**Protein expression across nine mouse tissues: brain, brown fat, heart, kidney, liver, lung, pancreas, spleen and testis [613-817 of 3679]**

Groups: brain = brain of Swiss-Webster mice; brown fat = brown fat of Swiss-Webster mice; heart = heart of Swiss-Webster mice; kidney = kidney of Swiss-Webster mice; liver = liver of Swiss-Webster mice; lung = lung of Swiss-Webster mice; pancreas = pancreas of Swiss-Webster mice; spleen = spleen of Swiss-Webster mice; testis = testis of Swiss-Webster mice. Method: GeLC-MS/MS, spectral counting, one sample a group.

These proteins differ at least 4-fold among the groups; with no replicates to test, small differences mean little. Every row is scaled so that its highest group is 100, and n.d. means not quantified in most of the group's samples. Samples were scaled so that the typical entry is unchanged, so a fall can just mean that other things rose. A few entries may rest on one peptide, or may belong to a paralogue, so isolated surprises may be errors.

gene_name,name,brain,brown fat,heart,kidney,liver,lung,pancreas,spleen,testis
Gja1,Gap junction alpha-1 protein,11,11,100,n.d.,n.d.,n.d.,n.d.,n.d.,<1
Dpp6,A-type potassium channel modulatory protein DPP6,100,n.d.,n.d.,n.d.,n.d.,n.d.,n.d.,n.d.,<1
Lbr,Delta(14)-sterol reductase LBR,n.d.,8,4,8,2,25,9,100,15
Ctnna1,Catenin alpha-1,16,48,77,54,83,100,70,24,21
Bin1,Myc box-dependent-interacting protein 1,100,15,n.d.,6,n.d.,17,13,29,2
Ap2a2,AP-2 complex subunit alpha-2,100,49,20,41,39,44,22,28,17
Hibadh,"3-hydroxyisobutyrate dehydrogenase, mitochondrial",44,87,100,51,46,24,34,11,22
Xirp1,Xin actin-binding repeat-containing protein 1,n.d.,3,100,<1,n.d.,<1,n.d.,n.d.,n.d.
ND4,NADH-ubiquinone oxidoreductase chain 4,n.d.,94,100,29,9,n.d.,4,2,<1
Man2a1,Alpha-mannosidase 2,1,12,12,28,70,37,100,35,40
Rps5,Small ribosomal subunit protein uS7,6,21,14,28,28,20,100,28,17
Reg1,Lithostathine-1,n.d.,n.d.,n.d.,n.d.,n.d.,2,100,2,n.d.
Rps2,Small ribosomal subunit protein uS5,15,20,18,20,24,31,100,34,19
Fn1,Fibronectin,3,36,61,37,100,48,13,21,12
Dnajc6,Auxilin,100,2,n.d.,2,n.d.,n.d.,n.d.,n.d.,n.d.
Marcks,Myristoylated alanine-rich C-kinase substrate,100,35,37,17,19,67,32,43,27
Epb4.1l1,Erythrocyte protein band 4.1-like 1,100,12,n.d.,2,n.d.,3,3,n.d.,n.d.
Arhgdia,Rho GDP-dissociation inhibitor 1,100,55,76,57,43,92,54,37,24
Agpat3,1-acyl-sn-glycerol-3-phosphate acyltransferase gamma,2,100,48,16,13,6,2,5,4
Ndufa12,NADH dehydrogenase [ubiquinone] 1 alpha subcomplex subunit 12,15,100,92,54,46,15,26,6,15
Casq2,Calsequestrin-2,n.d.,3,100,<1,n.d.,4,n.d.,n.d.,<1
Ttc21b,Tetratricopeptide repeat protein 21B,n.d.,n.d.,n.d.,2,n.d.,n.d.,n.d.,n.d.,100
Cnot1,CCR4-NOT transcription complex subunit 1,70,3,31,49,24,66,97,88,100
Ftl2,Ferritin light chain 2,17,47,13,23,100,23,15,38,19
Pls3,Plastin-3,48,48,35,57,50,100,15,28,8
Myo6,Unconventional myosin-VI,27,28,1,100,17,31,59,15,33
Rpl12,Large ribosomal subunit protein uL11,12,23,13,17,27,18,100,28,14
Reg2,Lithostathine-2,n.d.,n.d.,n.d.,n.d.,4,n.d.,100,n.d.,n.d.
Atp13a1,Endoplasmic reticulum transmembrane helix translocase,2,12,13,12,38,10,100,13,20
Aldh18a1,Delta-1-pyrroline-5-carboxylate synthase,16,n.d.,7,n.d.,n.d.,6,100,35,11
Chd4,Chromodomain-helicase-DNA-binding protein 4,41,20,21,53,36,38,68,100,98
Cul9,Cullin-9,20,n.d.,1,n.d.,1,<1,2,n.d.,100
Vwa5a,von Willebrand factor A domain-containing protein 5A,30,49,58,39,36,100,32,41,22
Comt1,Catechol O-methyltransferase,30,72,45,68,100,36,20,29,13
Mgst1,Microsomal glutathione S-transferase 1,1,61,7,17,100,19,8,2,14
Mia3,Transport and Golgi organization protein 1 homolog,43,25,43,13,100,30,93,13,66
Acot13,Acyl-coenzyme A thioesterase 13,41,91,100,58,29,9,6,2,4
Myom1,Myomesin-1,n.d.,n.d.,100,n.d.,n.d.,n.d.,n.d.,n.d.,3
Afg3l2,Mitochondrial inner membrane m-AAA protease component AFG3L2,21,100,91,52,30,8,15,20,21
Kif5b,Kinesin-1 heavy chain,59,53,82,67,43,100,92,22,53
Epb4.1l2,4.1G protein,77,54,23,16,9,100,9,56,75
Col6a3,Col6a3 protein,2,25,14,23,2,100,17,4,7
Ktn1,Kinectin,48,12,100,23,13,65,99,24,10
Ppa2,"Inorganic pyrophosphatase 2, mitochondrial",30,46,100,53,23,14,8,13,20
Ywhah,14-3-3 protein eta,100,17,36,33,19,31,23,28,15
Dnm3,Dynamin-3,100,3,4,5,2,13,n.d.,2,29
Stat1,Signal transducer and activator of transcription 1,1,43,23,12,24,51,5,100,15
Acsf2,"Medium-chain acyl-CoA ligase ACSF2, mitochondrial",17,90,44,20,100,28,45,29,25
Akap9,A-kinase anchor protein 9,39,16,3,38,43,23,100,26,5
Me1,NADP-dependent malic enzyme,36,100,32,73,52,23,2,4,94
Dock9,Dedicator of cytokinesis protein 9,14,23,33,15,1,100,24,3,3
Samhd1,Deoxynucleoside triphosphate triphosphohydrolase SAMHD1,2,33,11,14,27,100,8,97,14
Rock2,Rho-associated protein kinase 2,100,36,80,60,3,77,38,44,31
Myo18a,Unconventional myosin-XVIIIa,100,24,8,77,42,42,80,65,23
Fyco1,FYVE and coiled-coil domain-containing protein 1,4,28,100,37,34,23,14,5,40
Apool,MICOS complex subunit Mic27,3,83,100,49,25,22,17,15,11
Fabp5,Fatty acid-binding protein 5,74,75,56,19,100,73,36,19,35
Slc2a3,"Solute carrier family 2, facilitated glucose transporter member 3",32,n.d.,n.d.,n.d.,n.d.,n.d.,n.d.,5,100
Lman1,Protein ERGIC-53,5,26,13,10,38,31,100,13,21
Plp1,Myelin proteolipid protein,100,19,4,6,3,n.d.,n.d.,n.d.,n.d.
Myo5a,Unconventional myosin-Va,100,2,n.d.,1,n.d.,<1,11,7,n.d.
Crot,Peroxisomal carnitine O-octanoyltransferase,5,5,6,100,72,7,2,6,6
Slc3a1,Amino acid transporter heavy chain SLC3A1,n.d.,n.d.,n.d.,100,1,n.d.,n.d.,n.d.,n.d.
Ide,Insulin-degrading enzyme,21,100,79,33,79,25,57,29,29
Abcd3,ATP-binding cassette sub-family D member 3,1,46,23,100,88,43,2,7,37
Srpr,Signal recognition particle receptor subunit alpha,3,5,10,7,20,11,100,9,4
Wars,"Tryptophanyl-tRNA synthetase, cytoplasmic",31,36,21,17,9,33,100,30,21
Golga2,Golgin subfamily A member 2,22,18,28,26,32,39,100,25,35
Rpl7,Large ribosomal subunit protein uL30,8,28,16,28,43,30,100,59,19
Mcm3,DNA replication licensing factor MCM3,n.d.,n.d.,9,12,17,18,23,100,44
Ctnnb1,Catenin beta-1,74,16,46,47,55,100,63,22,18
Itga1,Integrin alpha-1,12,89,51,82,16,100,23,46,21
Pecam1,Platelet endothelial cell adhesion molecule,n.d.,36,41,20,5,100,16,9,n.d.
Acad9,"Complex I assembly factor ACAD9, mitochondrial",35,86,100,45,45,19,16,28,25
Pitrm1,"Presequence protease, mitochondrial",32,66,100,74,55,18,32,53,53
Plxna4,Plexin-A4,100,n.d.,1,n.d.,n.d.,2,n.d.,n.d.,n.d.
Itsn1,Intersectin-1,100,41,23,3,7,32,3,15,10
Itga3,Integrin alpha-3,n.d.,n.d.,n.d.,24,4,100,7,<1,<1
Gucy1b3,Guanylate cyclase soluble subunit beta-1,36,n.d.,10,4,4,100,n.d.,7,n.d.
Cryl1,Lambda-crystallin homolog,16,n.d.,4,100,4,20,n.d.,11,9
Gpm6b,Neuronal membrane glycoprotein M6-b,100,n.d.,n.d.,2,n.d.,<1,2,n.d.,n.d.
Tagln2,Transgelin-2,38,53,47,56,57,100,51,56,23
Erap1,Endoplasmic reticulum aminopeptidase 1,2,58,61,43,100,61,18,64,17
Atp11c,Phospholipid-transporting ATPase 11C,n.d.,5,n.d.,2,100,1,n.d.,<1,n.d.
Pcdh1,Protocadherin 1 isoform 2,100,24,6,3,13,64,7,n.d.,n.d.
Dpysl4,Dihydropyrimidinase-related protein 4,100,2,1,n.d.,n.d.,6,n.d.,n.d.,30
Add1,Alpha-adducin,100,42,16,21,2,43,8,45,31
Acsl6,Long-chain-fatty-acid--CoA ligase 6,100,2,1,n.d.,n.d.,n.d.,n.d.,4,39
Uba6,Ubiquitin-like modifier-activating enzyme 6,29,20,32,20,36,30,53,31,100
Dnahc6,axonemal dynein heavy chain,n.d.,n.d.,n.d.,n.d.,n.d.,n.d.,n.d.,2,100
Dnahc2,"dynein, axonemal, heavy chain 2",n.d.,n.d.,n.d.,n.d.,n.d.,n.d.,2,n.d.,100
C1qbp,"Complement component 1 Q subcomponent-binding protein, mitochondrial",67,74,100,48,40,22,58,35,25
Itih4,"Inter alpha-trypsin inhibitor, heavy chain 4",n.d.,57,100,22,75,89,45,23,37
Ttn,Titin,n.d.,7,100,6,4,2,5,3,2
Lnpep,Leucyl-cystinyl aminopeptidase,20,75,100,54,1,33,15,61,22
Gbas,Protein NipSnap homolog 2,42,31,100,28,n.d.,16,17,9,13
Eef1b2,Elongation factor 1-beta,36,24,32,19,31,31,100,18,22
Grhpr,Glyoxylate reductase/hydroxypyruvate reductase,28,46,46,61,100,19,50,16,24
Haao,"3-hydroxyanthranilate 3,4-dioxygenase",n.d.,n.d.,n.d.,32,100,n.d.,n.d.,2,n.d.
Gys1,"Glycogen [starch] synthase, muscle",14,100,81,20,n.d.,17,18,4,n.d.
Sirt2,NAD-dependent protein deacetylase sirtuin-2,100,6,9,7,8,5,12,11,24
Capn2,Calpain-2 catalytic subunit,59,74,59,53,28,100,29,48,14
Fam129b,Niban-like protein 1,9,19,16,14,1,100,34,9,3
LOC100043998,similar to nuclear pore complex-associated intranuclear coiled-coil protein TPR,52,84,34,68,13,41,74,87,100
Ddx4,ATP-dependent RNA helicase DDX4,2,n.d.,4,3,7,3,3,6,100
Ranbp2,E3 SUMO-protein ligase RanBP2,18,30,10,14,23,21,81,100,77
Slc25a13,"Electrogenic aspartate/glutamate antiporter SLC25A13, mitochondrial",6,7,100,89,91,13,29,7,27
Sod2,"Superoxide dismutase [Mn], mitochondrial",47,90,100,71,51,31,30,22,42
Krt19,"Keratin, type I cytoskeletal 19",41,79,73,39,54,61,100,18,49
Sec23b,Protein transport protein Sec23B,6,17,6,39,33,25,100,36,11
Txnrd3,Thioredoxin reductase 3,n.d.,n.d.,5,2,1,3,2,n.d.,100
Ncam2,Neural cell adhesion molecule 2,100,4,n.d.,n.d.,n.d.,n.d.,n.d.,n.d.,1
Khsrp,Far upstream element-binding protein 2,53,55,17,24,44,67,56,100,71
Gpsn2,Synaptic glycoprotein SC2,25,100,17,26,63,26,53,13,19
Nedd4,E3 ubiquitin-protein ligase NEDD4,39,100,78,25,52,57,80,45,36
Ahcyl1,S-adenosylhomocysteine hydrolase-like protein 1,80,100,6,30,12,22,15,10,23
Lpin1,Phosphatidate phosphatase LPIN1,n.d.,100,24,n.d.,4,n.d.,n.d.,n.d.,1
Bckdhb,"2-oxoisovalerate dehydrogenase subunit beta, mitochondrial",11,100,30,30,54,7,51,8,14
Ugp2,UTP--glucose-1-phosphate uridylyltransferase,33,100,63,53,60,35,14,23,15
Hibch,"3-hydroxyisobutyryl-CoA hydrolase, mitochondrial",28,100,97,42,37,21,46,16,16
Tomm70a,Putative uncharacterized protein,40,100,65,46,46,19,17,23,48
Akr1b3,Aldose reductase,34,53,100,58,23,48,31,44,75
Aldh1a7,"Aldehyde dehydrogenase, cytosolic 1",8,2,5,1,60,100,76,17,60
Cars,"Cysteinyl-tRNA synthetase, cytoplasmic",25,10,8,9,42,22,100,38,27
Bcat2,"Branched-chain-amino-acid aminotransferase, mitochondrial",10,46,75,43,n.d.,17,100,23,32
Slc3a2,Amino acid transporter heavy chain SLC3A2,77,29,6,100,14,31,99,44,42
Sbno1,Protein strawberry notch homolog 1,12,2,5,n.d.,n.d.,4,5,23,100
Psme4,Proteasome activator complex subunit 4,7,10,49,57,16,20,73,28,100
Ift140,Intraflagellar transport protein 140 homolog,n.d.,2,2,6,n.d.,n.d.,3,n.d.,100
Usp34,Ubiquitin carboxyl-terminal hydrolase 34,14,n.d.,2,12,6,3,2,27,100
Nudt7,Peroxisomal coenzyme A diphosphatase NUDT7,2,17,14,7,100,2,n.d.,2,1
Ptpn6,Tyrosine-protein phosphatase non-receptor type 6,1,n.d.,2,9,9,22,7,100,1
Mcm7,DNA replication licensing factor MCM7,n.d.,4,8,20,14,16,17,100,43
Rrm1,Ribonucleoside-diphosphate reductase large subunit,n.d.,4,9,8,13,13,3,100,33
Napa,Alpha-soluble NSF attachment protein,100,25,37,29,29,33,54,31,36
Ap2m1,AP-2 complex subunit mu,100,13,12,10,9,21,14,19,18
Pgm2l1,"Glucose 1,6-bisphosphate synthase",100,n.d.,n.d.,n.d.,n.d.,7,n.d.,5,25
Col14a1,Collagen alpha-1(XIV) chain,n.d.,100,22,71,14,15,49,61,6
Ddhd2,Triacylglycerol hydrolase DDHD2,10,100,2,1,1,1,5,2,10
Mgll,Monoglyceride lipase,63,100,60,19,30,17,5,19,2
Fgg,Fibrinogen gamma chain,13,94,100,49,64,53,30,78,32
Thop1,Thimet oligopeptidase,56,48,26,31,19,40,100,39,62
Dnpep,Aspartyl aminopeptidase,13,52,34,22,19,27,100,28,85
1810074P20Rik,UPF0555 protein KIAA0776,4,2,3,6,19,16,100,18,24
Gpx1,Glutathione peroxidase 1,17,29,30,83,100,45,18,59,17
Ywhab,14-3-3 protein beta/alpha,100,33,37,34,22,38,30,19,24
Nrcam,Neuronal cell adhesion molecule,100,n.d.,n.d.,1,n.d.,18,n.d.,n.d.,n.d.
Serpinh1,Serpin H1,6,63,100,61,9,58,58,43,21
Ssh2,Protein phosphatase Slingshot homolog 2,4,n.d.,2,n.d.,n.d.,n.d.,n.d.,n.d.,100
Nrp1,Neuropilin-1,2,100,55,10,1,74,5,4,2
Pacsin1,Protein kinase C and casein kinase substrate in neurons protein 1,100,n.d.,n.d.,n.d.,n.d.,n.d.,n.d.,3,n.d.
Vsnl1,Visinin-like protein 1,100,2,n.d.,1,3,21,n.d.,n.d.,n.d.
Fry,Protein furry homolog,100,28,52,3,1,13,55,6,4
Lrrc59,Leucine-rich repeat-containing protein 59,23,14,16,23,41,24,100,26,24
Srp68,Signal recognition particle subunit SRP68,21,22,14,20,23,25,100,28,32
Ap3b1,AP-3 complex subunit beta-1,27,35,32,30,18,57,100,45,40
Erp27,Endoplasmic reticulum resident protein 27,n.d.,n.d.,n.d.,n.d.,n.d.,n.d.,100,4,n.d.
Slc9a3r1,Na(+)/H(+) exchange regulatory cofactor NHE-RF1,20,2,2,100,21,9,13,25,8
Ctnnd1,Catenin delta-1,25,26,22,25,63,100,77,21,37
Anxa3,Annexin A3,17,26,38,33,8,100,30,29,30
Ndufa13,NADH dehydrogenase [ubiquinone] 1 alpha subcomplex subunit 13,27,83,100,48,35,16,22,5,24
Tuba1b,Tubulin alpha-1B chain,100,26,30,49,25,47,81,53,30
Gls,"Glutaminase kidney isoform, mitochondrial",100,2,35,78,1,16,5,26,15
Hectd1,E3 ubiquitin-protein ligase HECTD1,64,26,85,20,68,31,58,100,85
Ptk7,Inactive tyrosine-protein kinase 7,5,n.d.,3,12,n.d.,100,5,15,2
Tagln,Transgelin,23,32,46,30,26,100,24,73,41
Ndufa11,NADH dehydrogenase [ubiquinone] 1 alpha subcomplex subunit 11,14,100,99,30,23,5,11,3,9
C230096C10Rik,Uncharacterized protein KIAA0090,5,100,70,54,74,30,73,34,44
2410015M20Rik,Protein QIL1,38,100,59,36,16,12,18,5,19
Clybl,"Citramalyl-CoA lyase, mitochondrial",19,100,78,32,22,1,16,7,6
Ero1lb,ERO1-like protein beta,n.d.,n.d.,n.d.,n.d.,5,n.d.,100,3,35
Smc2,Structural maintenance of chromosomes protein 2,n.d.,4,2,5,9,18,46,100,27
Crip2,Cysteine-rich protein 2,33,28,100,31,20,64,16,18,8
Mpi,Mannose-6-phosphate isomerase,27,4,100,29,4,14,31,12,76
Suclg2,"Succinate--CoA ligase [GDP-forming] subunit beta, mitochondrial",18,100,41,96,92,21,63,31,24
Myo1c,Unconventional myosin-Ic,1,100,23,41,33,85,9,57,6
Slc25a10,Mitochondrial dicarboxylate carrier,8,20,13,100,47,29,17,7,12
Dock1,Dedicator of cytokinesis protein 1,32,39,34,91,5,85,100,16,41
Rpl18a,Large ribosomal subunit protein eL20,12,22,10,26,29,28,100,39,16
Rnf160,RING finger protein 160,26,2,3,14,8,21,100,25,52
Hnrnpa3,Heterogeneous nuclear ribonucleoprotein A3,12,27,23,49,37,78,100,85,30
Etf1,Eukaryotic peptide chain release factor subunit 1,8,18,11,19,15,16,100,40,34
Pck2,"Phosphoenolpyruvate carboxykinase [GTP], mitochondrial",15,12,3,21,3,7,100,31,6
Gamt,Guanidinoacetate N-methyltransferase,27,8,3,26,67,12,100,3,43
Rplp1,Large ribosomal subunit protein P1,17,18,10,15,29,22,100,15,26
Atp6v1c1,V-type proton ATPase subunit C 1,100,4,10,40,4,10,13,17,19
Arpc2,Actin-related protein 2/3 complex subunit 2,100,37,43,36,36,54,24,87,35
Tgm2,Protein-glutamine gamma-glutamyltransferase 2,3,35,56,78,100,55,7,52,17
Mrc1,Macrophage mannose receptor 1,1,84,100,13,48,69,98,53,96
Speg,Striated muscle-specific serine/threonine-protein kinase,1,n.d.,100,n.d.,n.d.,n.d.,n.d.,n.d.,1
Mcm5,DNA replication licensing factor MCM5,n.d.,n.d.,5,12,8,6,15,100,25
Acy1,Aminoacylase-1,12,4,18,100,36,6,36,8,13
Pcm1,Pericentriolar material 1 protein,3,2,7,2,1,2,6,6,100
2310035C23Rik,LisH domain and HEAT repeat-containing protein KIAA1468,100,10,7,16,5,44,15,17,37
Gcdh,"Glutaryl-CoA dehydrogenase, mitochondrial",9,46,35,64,100,6,39,3,3
Ces5,"Carboxylesterase 5, isoform CRA_b",n.d.,n.d.,n.d.,1,100,2,n.d.,3,n.d.
Cyp2a12,Cytochrome P450 2A12,n.d.,n.d.,n.d.,n.d.,100,1,n.d.,n.d.,n.d.
Ftl1,Ferritin light chain 1,16,73,25,30,100,36,26,56,29
Arpc1b,Actin-related protein 2/3 complex subunit 1B,9,27,27,25,22,49,28,100,17
Manf,Mesencephalic astrocyte-derived neurotrophic factor,17,21,17,25,52,22,100,26,74
LOC100039355,Rps16 protein,24,40,20,25,37,23,100,24,31
Thrsp,Thyroid hormone-inducible hepatic protein,4,100,3,1,45,3,2,n.d.,n.d.
Chchd3,MICOS complex subunit Mic19,3,54,100,46,27,14,21,10,15
Limch1,LIM and calponin homology domains-containing protein 1,n.d.,2,57,n.d.,n.d.,100,n.d.,n.d.,n.d.
Calb1,Calbindin,92,n.d.,n.d.,100,1,n.d.,n.d.,n.d.,n.d.